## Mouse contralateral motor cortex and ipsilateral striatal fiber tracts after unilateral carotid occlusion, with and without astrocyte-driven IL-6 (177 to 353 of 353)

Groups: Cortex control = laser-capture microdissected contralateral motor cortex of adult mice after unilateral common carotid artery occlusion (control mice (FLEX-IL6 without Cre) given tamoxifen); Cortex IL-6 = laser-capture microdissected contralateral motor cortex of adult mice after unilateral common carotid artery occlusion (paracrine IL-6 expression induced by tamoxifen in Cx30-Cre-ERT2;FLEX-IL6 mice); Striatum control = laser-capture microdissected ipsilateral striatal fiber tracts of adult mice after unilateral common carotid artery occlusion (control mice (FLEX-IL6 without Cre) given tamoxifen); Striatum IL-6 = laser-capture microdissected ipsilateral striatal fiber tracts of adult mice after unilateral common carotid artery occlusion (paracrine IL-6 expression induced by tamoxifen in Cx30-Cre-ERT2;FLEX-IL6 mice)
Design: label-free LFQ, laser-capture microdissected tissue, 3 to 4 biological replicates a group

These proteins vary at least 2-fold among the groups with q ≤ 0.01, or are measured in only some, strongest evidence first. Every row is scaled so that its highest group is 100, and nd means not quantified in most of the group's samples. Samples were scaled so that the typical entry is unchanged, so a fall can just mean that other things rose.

Auxilin (Dnajc6)	Cortex control = 100, Cortex IL-6 = 97, Striatum control = 55, Striatum IL-6 = 41
NADH dehydrogenase [ubiquinone] iron-sulfur protein 2, mitochondrial (Ndufs2)	Cortex control = 90, Cortex IL-6 = 100, Striatum control = 53, Striatum IL-6 = 40
Ubiquitin carboxyl-terminal hydrolase isozyme L1 (Uchl1)	Cortex control = 45, Cortex IL-6 = 44, Striatum control = 73, Striatum IL-6 = 100
Cofilin-1 (Cfl1)	Cortex control = 38, Cortex IL-6 = 39, Striatum control = 67, Striatum IL-6 = 100
Transaldolase (Taldo1)	Cortex control = 38, Cortex IL-6 = 35, Striatum control = 79, Striatum IL-6 = 100
Catenin alpha-2 (Ctnna2)	Cortex control = 93, Cortex IL-6 = 100, Striatum control = 42, Striatum IL-6 = nd
Astrocytic phosphoprotein PEA-15 (Pea15)	Cortex control = 43, Cortex IL-6 = 43, Striatum control = 78, Striatum IL-6 = 100
Small ribosomal subunit protein eS28 (Rps28)	Cortex control = 86, Cortex IL-6 = 100, Striatum control = 50, Striatum IL-6 = 33
Trifunctional enzyme subunit beta, mitochondrial (Hadhb)	Cortex control = 100, Cortex IL-6 = 80, Striatum control = 42, Striatum IL-6 = 44
Lymphocyte antigen 6H (Ly6h)	Cortex control = 37, Cortex IL-6 = 34, Striatum control = 100, Striatum IL-6 = 60
Tubulin beta-6 chain (Tubb6)	Cortex control = 100, Cortex IL-6 = 95, Striatum control = 37, Striatum IL-6 = 25
Microtubule-associated protein 1B (Map1b)	Cortex control = 49, Cortex IL-6 = 50, Striatum control = 100, Striatum IL-6 = 90
Acyl-coenzyme A thioesterase 1 (Acot1/Acot2/Acot5/…)	Cortex control = 40, Cortex IL-6 = 33, Striatum control = 91, Striatum IL-6 = 100
Serine/threonine-protein phosphatase 2A 55 kDa regulatory subunit B alpha isoform (Ppp2r2a)	Cortex control = 46, Cortex IL-6 = 42, Striatum control = 90, Striatum IL-6 = 100
Large ribosomal subunit protein uL24 (Rpl26)	Cortex control = 100, Cortex IL-6 = 94, Striatum control = 38, Striatum IL-6 = 44
Protein S100-A1 (S100a1)	Cortex control = 40, Cortex IL-6 = 31, Striatum control = 73, Striatum IL-6 = 100
Transketolase (Tkt)	Cortex control = 53, Cortex IL-6 = 49, Striatum control = 100, Striatum IL-6 = 89
Intercellular adhesion molecule 5 (Icam5)	Cortex control = 92, Cortex IL-6 = 100, Striatum control = 46, Striatum IL-6 = 31
Centromere protein V (Cenpv)	Cortex control = 88, Cortex IL-6 = 100, Striatum control = nd, Striatum IL-6 = 36
Enhancer of rudimentary homolog (Erh)	Cortex control = 100, Cortex IL-6 = 88, Striatum control = 31, Striatum IL-6 = 89
Adenylosuccinate synthetase isozyme 1 (Adss1)	Cortex control = 37, Cortex IL-6 = 47, Striatum control = 100, Striatum IL-6 = 64
PH and SEC7 domain-containing protein 1 (Psd)	Cortex control = nd, Cortex IL-6 = 28, Striatum control = nd, Striatum IL-6 = 100
Uncharacterized protein KIAA0513 (Kiaa0513)	Cortex control = 100, Cortex IL-6 = 100, Striatum control = 44, Striatum IL-6 = 34
ADP-ribosylation factor-like protein 3 (Arl3)	Cortex control = 51, Cortex IL-6 = 35, Striatum control = 100, Striatum IL-6 = 75
F-box only protein 41 (Fbxo41)	Cortex control = 100, Cortex IL-6 = 98, Striatum control = 36, Striatum IL-6 = nd
Stathmin (Stmn1)	Cortex control = 43, Cortex IL-6 = 41, Striatum control = 100, Striatum IL-6 = 82
MARCKS-related protein (Marcksl1)	Cortex control = 53, Cortex IL-6 = 34, Striatum control = 100, Striatum IL-6 = 83
Endonuclease domain-containing 1 protein (Endod1)	Cortex control = 40, Cortex IL-6 = 30, Striatum control = 100, Striatum IL-6 = 75
Metabotropic glutamate receptor 3 (Grm3)	Cortex control = 96, Cortex IL-6 = 100, Striatum control = nd, Striatum IL-6 = 34
Glycogen phosphorylase, brain form (Pygb)	Cortex control = 100, Cortex IL-6 = 95, Striatum control = 57, Striatum IL-6 = 42
Serine/arginine-rich splicing factor 3 (Srsf3)	Cortex control = 86, Cortex IL-6 = 100, Striatum control = 41, Striatum IL-6 = 58
Heterogeneous nuclear ribonucleoprotein D0 (Hnrnpd)	Cortex control = 93, Cortex IL-6 = 100, Striatum control = 46, Striatum IL-6 = 65
NADH dehydrogenase [ubiquinone] 1 alpha subcomplex subunit 9, mitochondrial (Ndufa9)	Cortex control = 100, Cortex IL-6 = 97, Striatum control = 55, Striatum IL-6 = 46
Tropomyosin 3, related sequence 7 (Tpm3-rs7)	Cortex control = 31, Cortex IL-6 = 38, Striatum control = 91, Striatum IL-6 = 100
Programmed cell death protein 5 (Pdcd5)	Cortex control = 46, Cortex IL-6 = 37, Striatum control = 100, Striatum IL-6 = 78
Regulator of G-protein signaling 7 (Rgs7)	Cortex control = 100, Cortex IL-6 = 95, Striatum control = 45, Striatum IL-6 = 43
Large ribosomal subunit protein uL22 (Rpl17)	Cortex control = 100, Cortex IL-6 = 99, Striatum control = 37, Striatum IL-6 = 45
TOM1-like protein 2 (Tom1l2)	Cortex control = 100, Cortex IL-6 = 93, Striatum control = 50, Striatum IL-6 = 37
N(G),N(G)-dimethylarginine dimethylaminohydrolase 1 (Ddah1)	Cortex control = 47, Cortex IL-6 = 46, Striatum control = 100, Striatum IL-6 = 75
Annexin A7 (Anxa7)	Cortex control = 100, Cortex IL-6 = 93, Striatum control = 39, Striatum IL-6 = 60
CYFIP-related Rac1 interactor A (Cyria)	Cortex control = 38, Cortex IL-6 = 39, Striatum control = 100, Striatum IL-6 = 91
Large ribosomal subunit protein eL20 (Rpl18a)	Cortex control = 97, Cortex IL-6 = 100, Striatum control = 37, Striatum IL-6 = 36
Small ribosomal subunit protein uS2 (Rpsa)	Cortex control = 92, Cortex IL-6 = 100, Striatum control = 48, Striatum IL-6 = 37
Protein kinase C beta type (Prkcb)	Cortex control = 44, Cortex IL-6 = 44, Striatum control = 100, Striatum IL-6 = 82
ATP-dependent RNA helicase DDX1 (Ddx1)	Cortex control = 96, Cortex IL-6 = 100, Striatum control = 48, Striatum IL-6 = 40
Inactive dipeptidyl peptidase 10 (Dpp10)	Cortex control = 100, Cortex IL-6 = 81, Striatum control = 43, Striatum IL-6 = 60
Histone H4 (H4c1)	Cortex control = 52, Cortex IL-6 = 49, Striatum control = 100, Striatum IL-6 = 96
NADH-ubiquinone oxidoreductase 75 kDa subunit, mitochondrial (Ndufs1)	Cortex control = 100, Cortex IL-6 = 99, Striatum control = 68, Striatum IL-6 = 48
Acetyl-CoA carboxylase 2 (Acacb/Acaca)	Cortex control = 42, Cortex IL-6 = 36, Striatum control = 100, Striatum IL-6 = nd
Large ribosomal subunit protein eL21 (Rpl21)	Cortex control = 100, Cortex IL-6 = 97, Striatum control = 61, Striatum IL-6 = 37
C-terminal-binding protein 1 (Ctbp1)	Cortex control = 100, Cortex IL-6 = 97, Striatum control = 45, Striatum IL-6 = 45
Thioredoxin domain-containing protein 17 (Txndc17)	Cortex control = 37, Cortex IL-6 = 37, Striatum control = 83, Striatum IL-6 = 100
Large ribosomal subunit protein uL1 (Rpl10a)	Cortex control = 100, Cortex IL-6 = 92, Striatum control = 62, Striatum IL-6 = 39
Cytosol aminopeptidase (Lap3)	Cortex control = 49, Cortex IL-6 = 41, Striatum control = 100, Striatum IL-6 = 99
10 kDa heat shock protein, mitochondrial (Hspe1)	Cortex control = 48, Cortex IL-6 = 49, Striatum control = 100, Striatum IL-6 = 89
Protein FAM136A (Fam136a)	Cortex control = 35, Cortex IL-6 = 30, Striatum control = 49, Striatum IL-6 = 100
Large ribosomal subunit protein P1 (Rplp1)	Cortex control = 93, Cortex IL-6 = 100, Striatum control = 50, Striatum IL-6 = 40
Profilin-2 (Pfn2)	Cortex control = 48, Cortex IL-6 = 43, Striatum control = 100, Striatum IL-6 = 73
Activated RNA polymerase II transcriptional coactivator p15 (Sub1)	Cortex control = 91, Cortex IL-6 = 100, Striatum control = 37, Striatum IL-6 = 55
cAMP-dependent protein kinase type II-alpha regulatory subunit (Prkar2a)	Cortex control = 91, Cortex IL-6 = 100, Striatum control = 34, Striatum IL-6 = nd
Tubulin beta-5 chain (Tubb5)	Cortex control = 58, Cortex IL-6 = 48, Striatum control = 100, Striatum IL-6 = 81
Synaptopodin (Synpo)	Cortex control = 90, Cortex IL-6 = 100, Striatum control = 36, Striatum IL-6 = 50
ATP synthase F(0) complex subunit f, mitochondrial (Atp5mf)	Cortex control = 43, Cortex IL-6 = 52, Striatum control = 100, Striatum IL-6 = 85
Guanine nucleotide-binding protein G(I)/G(S)/G(O) subunit gamma-12 (Gng12)	Cortex control = 50, Cortex IL-6 = 36, Striatum control = 100, Striatum IL-6 = 94
Secretogranin-2 (Scg2)	Cortex control = 37, Cortex IL-6 = 43, Striatum control = 55, Striatum IL-6 = 100
Poly(rC)-binding protein 2 (Pcbp2)	Cortex control = 100, Cortex IL-6 = 99, Striatum control = 46, Striatum IL-6 = 42
Prefoldin subunit 6 (Pfdn6)	Cortex control = 46, Cortex IL-6 = 44, Striatum control = 62, Striatum IL-6 = 100
CLIP-associating protein 2 (Clasp2)	Cortex control = 100, Cortex IL-6 = 96, Striatum control = 53, Striatum IL-6 = 38
Profilin-1 (Pfn1)	Cortex control = 50, Cortex IL-6 = 47, Striatum control = 84, Striatum IL-6 = 100
Tubulin alpha-1A chain (Tuba1a/Tuba3a)	Cortex control = 45, Cortex IL-6 = 46, Striatum control = 100, Striatum IL-6 = 75
Serine/threonine-protein phosphatase 2B catalytic subunit beta isoform (Ppp3cb)	Cortex control = 100, Cortex IL-6 = 95, Striatum control = 56, Striatum IL-6 = 35
Gamma-enolase (Eno2)	Cortex control = 49, Cortex IL-6 = 53, Striatum control = 100, Striatum IL-6 = 95
Small ribosomal subunit protein uS7 (Rps5)	Cortex control = 67, Cortex IL-6 = 100, Striatum control = 39, Striatum IL-6 = 64
Small ribosomal subunit protein uS11 (Rps14)	Cortex control = 100, Cortex IL-6 = 91, Striatum control = 40, Striatum IL-6 = 57
Mitogen-activated protein kinase 10 (Mapk10)	Cortex control = 100, Cortex IL-6 = 98, Striatum control = 41, Striatum IL-6 = 46
Septin-2 (Septin2)	Cortex control = 48, Cortex IL-6 = 43, Striatum control = 100, Striatum IL-6 = 84
Ferritin heavy chain (Fth1)	Cortex control = 54, Cortex IL-6 = 45, Striatum control = 95, Striatum IL-6 = 100
3-mercaptopyruvate sulfurtransferase (Mpst)	Cortex control = 86, Cortex IL-6 = 100, Striatum control = nd, Striatum IL-6 = 35
3-ketoacyl-CoA thiolase, mitochondrial (Acaa2)	Cortex control = 100, Cortex IL-6 = 89, Striatum control = nd, Striatum IL-6 = 38
Small glutamine-rich tetratricopeptide repeat-containing protein beta (Sgtb)	Cortex control = 100, Cortex IL-6 = 84, Striatum control = 39, Striatum IL-6 = nd
Small ribosomal subunit protein eS25 (Rps25)	Cortex control = 100, Cortex IL-6 = 68, Striatum control = 50, Striatum IL-6 = 41
BolA-like protein 2 (Bola2)	Cortex control = 36, Cortex IL-6 = 40, Striatum control = nd, Striatum IL-6 = 100
D-dopachrome decarboxylase (Ddt)	Cortex control = 95, Cortex IL-6 = 100, Striatum control = 46, Striatum IL-6 = 57
Acylphosphatase-2 (Acyp2)	Cortex control = 47, Cortex IL-6 = 43, Striatum control = 79, Striatum IL-6 = 100
Dihydropyrimidinase-related protein 3 (Dpysl3)	Cortex control = 47, Cortex IL-6 = 46, Striatum control = 100, Striatum IL-6 = 85
SH3 domain-binding glutamic acid-rich-like protein 3 (Sh3bgrl3)	Cortex control = 44, Cortex IL-6 = 53, Striatum control = 100, Striatum IL-6 = 93
Histone H3.3 (H3-3a/H3-5)	Cortex control = 54, Cortex IL-6 = 43, Striatum control = 100, Striatum IL-6 = 96
Protein S100-B (S100b)	Cortex control = 42, Cortex IL-6 = 46, Striatum control = 100, Striatum IL-6 = 91
Cell adhesion molecule 3 (Cadm3)	Cortex control = 94, Cortex IL-6 = 100, Striatum control = 78, Striatum IL-6 = 45
ERC protein 2 (Erc2)	Cortex control = 100, Cortex IL-6 = 90, Striatum control = 42, Striatum IL-6 = 48
2-oxoglutarate dehydrogenase complex component E1 (Ogdh)	Cortex control = 100, Cortex IL-6 = 94, Striatum control = 66, Striatum IL-6 = 47
Alpha-synuclein (Snca)	Cortex control = 48, Cortex IL-6 = 51, Striatum control = 65, Striatum IL-6 = 100
Large ribosomal subunit protein uL16 (Rpl10/Rpl10l)	Cortex control = 86, Cortex IL-6 = 100, Striatum control = nd, Striatum IL-6 = 41
Protein lin-7 homolog A (Lin7a)	Cortex control = 100, Cortex IL-6 = 96, Striatum control = 50, Striatum IL-6 = 48
Disks large homolog 4 (Dlg4)	Cortex control = 87, Cortex IL-6 = 100, Striatum control = 62, Striatum IL-6 = 42
Glutamine amidotransferase-like class 1 domain-containing protein 3, mitochondrial (Gatd3)	Cortex control = 100, Cortex IL-6 = 88, Striatum control = 41, Striatum IL-6 = 49
Rho GDP-dissociation inhibitor 1 (Arhgdia)	Cortex control = 48, Cortex IL-6 = 60, Striatum control = 100, Striatum IL-6 = 82
6-phosphogluconolactonase (Pgls)	Cortex control = 44, Cortex IL-6 = 41, Striatum control = 90, Striatum IL-6 = 100
Cytosolic acyl coenzyme A thioester hydrolase (Acot7)	Cortex control = 49, Cortex IL-6 = 53, Striatum control = 100, Striatum IL-6 = 75
Twinfilin-2 (Twf2)	Cortex control = 89, Cortex IL-6 = 100, Striatum control = 45, Striatum IL-6 = 46
Oligodendrocyte-myelin glycoprotein (Omg)	Cortex control = 55, Cortex IL-6 = 50, Striatum control = 92, Striatum IL-6 = 100
AP-3 complex subunit mu-2 (Ap3m2)	Cortex control = 98, Cortex IL-6 = 100, Striatum control = 42, Striatum IL-6 = 44
Histone H2A type 1-H (H2ac12/H2ac15/Hist1h2af/…)	Cortex control = 49, Cortex IL-6 = 45, Striatum control = 97, Striatum IL-6 = 100
Serine/threonine-protein phosphatase 2A catalytic subunit beta isoform (Ppp2cb)	Cortex control = 44, Cortex IL-6 = 47, Striatum control = 100, Striatum IL-6 = nd
Guanine nucleotide-binding protein subunit beta-5 (Gnb5)	Cortex control = 90, Cortex IL-6 = 100, Striatum control = 43, Striatum IL-6 = 55
NADH dehydrogenase [ubiquinone] 1 alpha subcomplex subunit 12 (Ndufa12)	Cortex control = 93, Cortex IL-6 = 100, Striatum control = 45, Striatum IL-6 = 70
V-type proton ATPase 116 kDa subunit a 1 (Atp6v0a1)	Cortex control = 90, Cortex IL-6 = 100, Striatum control = 60, Striatum IL-6 = 40
TAR DNA-binding protein 43 (Tardbp)	Cortex control = 100, Cortex IL-6 = 96, Striatum control = 48, Striatum IL-6 = 50
Ran-specific GTPase-activating protein (Ranbp1)	Cortex control = 41, Cortex IL-6 = 39, Striatum control = 48, Striatum IL-6 = 100
26S proteasome non-ATPase regulatory subunit 3 (Psmd3)	Cortex control = 86, Cortex IL-6 = 100, Striatum control = 43, Striatum IL-6 = 49
Sodium/potassium-transporting ATPase subunit beta-3 (Atp1b3)	Cortex control = 42, Cortex IL-6 = 44, Striatum control = 83, Striatum IL-6 = 100
Cytochrome c oxidase subunit 5B, mitochondrial (Cox5b)	Cortex control = 52, Cortex IL-6 = 43, Striatum control = 81, Striatum IL-6 = 100
Inorganic pyrophosphatase 2, mitochondrial (Ppa2)	Cortex control = 100, Cortex IL-6 = 96, Striatum control = 42, Striatum IL-6 = 86
ProSAAS (Pcsk1n)	Cortex control = 100, Cortex IL-6 = 86, Striatum control = 43, Striatum IL-6 = nd
Transcriptional regulator protein Pur-beta (Purb)	Cortex control = 100, Cortex IL-6 = 83, Striatum control = 54, Striatum IL-6 = 48
V-type proton ATPase subunit d 1 (Atp6v0d1)	Cortex control = 89, Cortex IL-6 = 100, Striatum control = 45, Striatum IL-6 = 59
Small ribosomal subunit protein uS10 (Rps20)	Cortex control = 93, Cortex IL-6 = 100, Striatum control = 49, Striatum IL-6 = nd
Copine-5 (Cpne5)	Cortex control = 45, Cortex IL-6 = 54, Striatum control = 100, Striatum IL-6 = 95
D-beta-hydroxybutyrate dehydrogenase, mitochondrial (Bdh1)	Cortex control = 97, Cortex IL-6 = 100, Striatum control = 65, Striatum IL-6 = 48
Cell adhesion molecule 4 (Cadm4)	Cortex control = 43, Cortex IL-6 = 48, Striatum control = 100, Striatum IL-6 = 86
Gamma-aminobutyric acid receptor-associated protein-like 2 (Gabarapl2)	Cortex control = 46, Cortex IL-6 = 46, Striatum control = 81, Striatum IL-6 = 100
Transcriptional activator protein Pur-alpha (Pura)	Cortex control = 93, Cortex IL-6 = 100, Striatum control = 50, Striatum IL-6 = 66
Vacuolar protein sorting-associated protein 35 (Vps35)	Cortex control = 90, Cortex IL-6 = 100, Striatum control = 61, Striatum IL-6 = 42
SH3-containing GRB2-like protein 3-interacting protein 1 (Sgip1)	Cortex control = 100, Cortex IL-6 = 97, Striatum control = 48, Striatum IL-6 = 84
Small ribosomal subunit protein eS17 (Rps17)	Cortex control = 100, Cortex IL-6 = 97, Striatum control = 60, Striatum IL-6 = 49
Peptidyl-prolyl cis-trans isomerase A (Ppia)	Cortex control = 50, Cortex IL-6 = 50, Striatum control = 86, Striatum IL-6 = 100
NADH dehydrogenase [ubiquinone] iron-sulfur protein 3, mitochondrial (Ndufs3)	Cortex control = 86, Cortex IL-6 = 100, Striatum control = 49, Striatum IL-6 = 51
Heterogeneous nuclear ribonucleoprotein Q (Syncrip)	Cortex control = 87, Cortex IL-6 = 100, Striatum control = 55, Striatum IL-6 = 42
Peptidyl-prolyl cis-trans isomerase FKBP3 (Fkbp3)	Cortex control = 100, Cortex IL-6 = 99, Striatum control = nd, Striatum IL-6 = 42
Ras-related protein Rab-3C (Rab3c)	Cortex control = 42, Cortex IL-6 = 56, Striatum control = 100, Striatum IL-6 = 76
Small ribosomal subunit protein uS4 (Rps9)	Cortex control = 90, Cortex IL-6 = 100, Striatum control = 45, Striatum IL-6 = 47
Dual specificity mitogen-activated protein kinase kinase 1 (Map2k1)	Cortex control = 47, Cortex IL-6 = 48, Striatum control = 100, Striatum IL-6 = 90
Protein SET (Set)	Cortex control = 100, Cortex IL-6 = 85, Striatum control = 44, Striatum IL-6 = 43
Ras-related protein M-Ras (Mras)	Cortex control = 100, Cortex IL-6 = 97, Striatum control = 46, Striatum IL-6 = nd
Catenin beta-1 (Ctnnb1)	Cortex control = 94, Cortex IL-6 = 100, Striatum control = nd, Striatum IL-6 = 46
Protein BRICK1 (Brk1)	Cortex control = 88, Cortex IL-6 = 100, Striatum control = 47, Striatum IL-6 = nd
Selenium-binding protein 2 (Selenbp2/Selenbp1)	Cortex control = 71, Cortex IL-6 = 47, Striatum control = 99, Striatum IL-6 = 100
Large ribosomal subunit protein eL27 (Rpl27)	Cortex control = 100, Cortex IL-6 = 97, Striatum control = 46, Striatum IL-6 = 48
ATP synthase peripheral stalk subunit F6, mitochondrial (Atp5pf)	Cortex control = 48, Cortex IL-6 = 53, Striatum control = 58, Striatum IL-6 = 100
Glutathione S-transferase Mu 5 (Gstm5)	Cortex control = 89, Cortex IL-6 = 100, Striatum control = 47, Striatum IL-6 = 47
Latrophilin-3 (Adgrl3)	Cortex control = 93, Cortex IL-6 = 100, Striatum control = nd, Striatum IL-6 = 49
Adenylate cyclase type 5 (Adcy5)	Cortex control = nd, Cortex IL-6 = nd, Striatum control = 100, Striatum IL-6 = 64
Acylglycerol kinase, mitochondrial (Agk)	Cortex control = 100, Cortex IL-6 = 83, Striatum control = nd, Striatum IL-6 = 55
Leukocyte elastase inhibitor A (Serpinb1a)	Cortex control = nd, Cortex IL-6 = nd, Striatum control = 100, Striatum IL-6 = 69
Leucine-rich PPR motif-containing protein, mitochondrial (Lrpprc)	Cortex control = 100, Cortex IL-6 = 80, Striatum control = nd, Striatum IL-6 = nd
Proteasome subunit beta type-6 (Psmb6)	Cortex control = 76, Cortex IL-6 = 70, Striatum control = 100, Striatum IL-6 = nd
Protein PALS2 (Pals2)	Cortex control = 74, Cortex IL-6 = 100, Striatum control = nd, Striatum IL-6 = nd
cAMP and cAMP-inhibited cGMP 3',5'-cyclic phosphodiesterase 10A (Pde10a)	Cortex control = nd, Cortex IL-6 = nd, Striatum control = 92, Striatum IL-6 = 100
Neutral alpha-glucosidase AB (Ganab)	Cortex control = 76, Cortex IL-6 = 100, Striatum control = nd, Striatum IL-6 = nd
Thiosulfate sulfurtransferase (Tst)	Cortex control = 79, Cortex IL-6 = 100, Striatum control = nd, Striatum IL-6 = nd
NEDD8-conjugating enzyme Ubc12 (Ube2m)	Cortex control = 100, Cortex IL-6 = 74, Striatum control = 73, Striatum IL-6 = nd
Vacuolar protein sorting-associated protein 29 (Vps29)	Cortex control = 82, Cortex IL-6 = 100, Striatum control = nd, Striatum IL-6 = nd
Palmitoyl-protein thioesterase 1 (Ppt1)	Cortex control = 90, Cortex IL-6 = 100, Striatum control = nd, Striatum IL-6 = nd
Serine/threonine-protein kinase BRSK1 (Brsk1)	Cortex control = 87, Cortex IL-6 = 100, Striatum control = nd, Striatum IL-6 = nd
KH domain-containing, RNA-binding, signal transduction-associated protein 3 (Khdrbs3)	Cortex control = 83, Cortex IL-6 = 100, Striatum control = nd, Striatum IL-6 = nd
SERPINE1 mRNA-binding protein 1 (Serbp1)	Cortex control = 100, Cortex IL-6 = 83, Striatum control = nd, Striatum IL-6 = nd
Unconventional myosin-XVIIIa (Myo18a)	Cortex control = 100, Cortex IL-6 = 83, Striatum control = nd, Striatum IL-6 = nd
Glycogen phosphorylase, muscle form (Pygm)	Cortex control = 86, Cortex IL-6 = 100, Striatum control = nd, Striatum IL-6 = nd
Sideroflexin-5 (Sfxn5)	Cortex control = 100, Cortex IL-6 = 90, Striatum control = nd, Striatum IL-6 = nd
Liprin-alpha-3 (Ppfia3)	Cortex control = 85, Cortex IL-6 = 100, Striatum control = nd, Striatum IL-6 = nd
Phosphofurin acidic cluster sorting protein 1 (Pacs1)	Cortex control = 100, Cortex IL-6 = 86, Striatum control = nd, Striatum IL-6 = nd
Casein kinase II subunit beta (Csnk2b)	Cortex control = 100, Cortex IL-6 = 88, Striatum control = nd, Striatum IL-6 = nd
Disks large homolog 3 (Dlg3)	Cortex control = 100, Cortex IL-6 = 94, Striatum control = nd, Striatum IL-6 = nd
ELAV-like protein 2 (Elavl2)	Cortex control = 96, Cortex IL-6 = 100, Striatum control = nd, Striatum IL-6 = nd
Serine-threonine kinase receptor-associated protein (Strap)	Cortex control = 90, Cortex IL-6 = 100, Striatum control = nd, Striatum IL-6 = nd
Neuronal pentraxin-1 (Nptx1)	Cortex control = 100, Cortex IL-6 = 92, Striatum control = nd, Striatum IL-6 = nd
UDP-N-acetylglucosamine--peptide N-acetylglucosaminyltransferase 110 kDa subunit (Ogt)	Cortex control = 91, Cortex IL-6 = 100, Striatum control = nd, Striatum IL-6 = nd
Dolichyl-diphosphooligosaccharide--protein glycosyltransferase subunit 1 (Rpn1)	Cortex control = 100, Cortex IL-6 = 94, Striatum control = nd, Striatum IL-6 = nd
Small ribosomal subunit protein uS8 (Rps15a)	Cortex control = 100, Cortex IL-6 = 93, Striatum control = nd, Striatum IL-6 = nd
ATP-dependent 6-phosphofructokinase, liver type (Pfkl)	Cortex control = 100, Cortex IL-6 = 94, Striatum control = nd, Striatum IL-6 = nd
Neurexin-1 (Nrxn1)	Cortex control = 93, Cortex IL-6 = 100, Striatum control = nd, Striatum IL-6 = nd
Isoleucine--tRNA ligase, mitochondrial (Iars2)	Cortex control = 100, Cortex IL-6 = 98, Striatum control = nd, Striatum IL-6 = nd
Programmed cell death 6-interacting protein (Pdcd6ip)	Cortex control = 100, Cortex IL-6 = 95, Striatum control = nd, Striatum IL-6 = nd
Sodium-driven chloride bicarbonate exchanger (Slc4a10)	Cortex control = 96, Cortex IL-6 = 100, Striatum control = nd, Striatum IL-6 = nd
G protein-regulated inducer of neurite outgrowth 1 (Gprin1)	Cortex control = 98, Cortex IL-6 = 100, Striatum control = nd, Striatum IL-6 = nd
Glutamate receptor ionotropic, NMDA 1 (Grin1)	Cortex control = 100, Cortex IL-6 = 98, Striatum control = nd, Striatum IL-6 = nd
Ras GTPase-activating protein-binding protein 2 (G3bp2)	Cortex control = 99, Cortex IL-6 = 100, Striatum control = nd, Striatum IL-6 = nd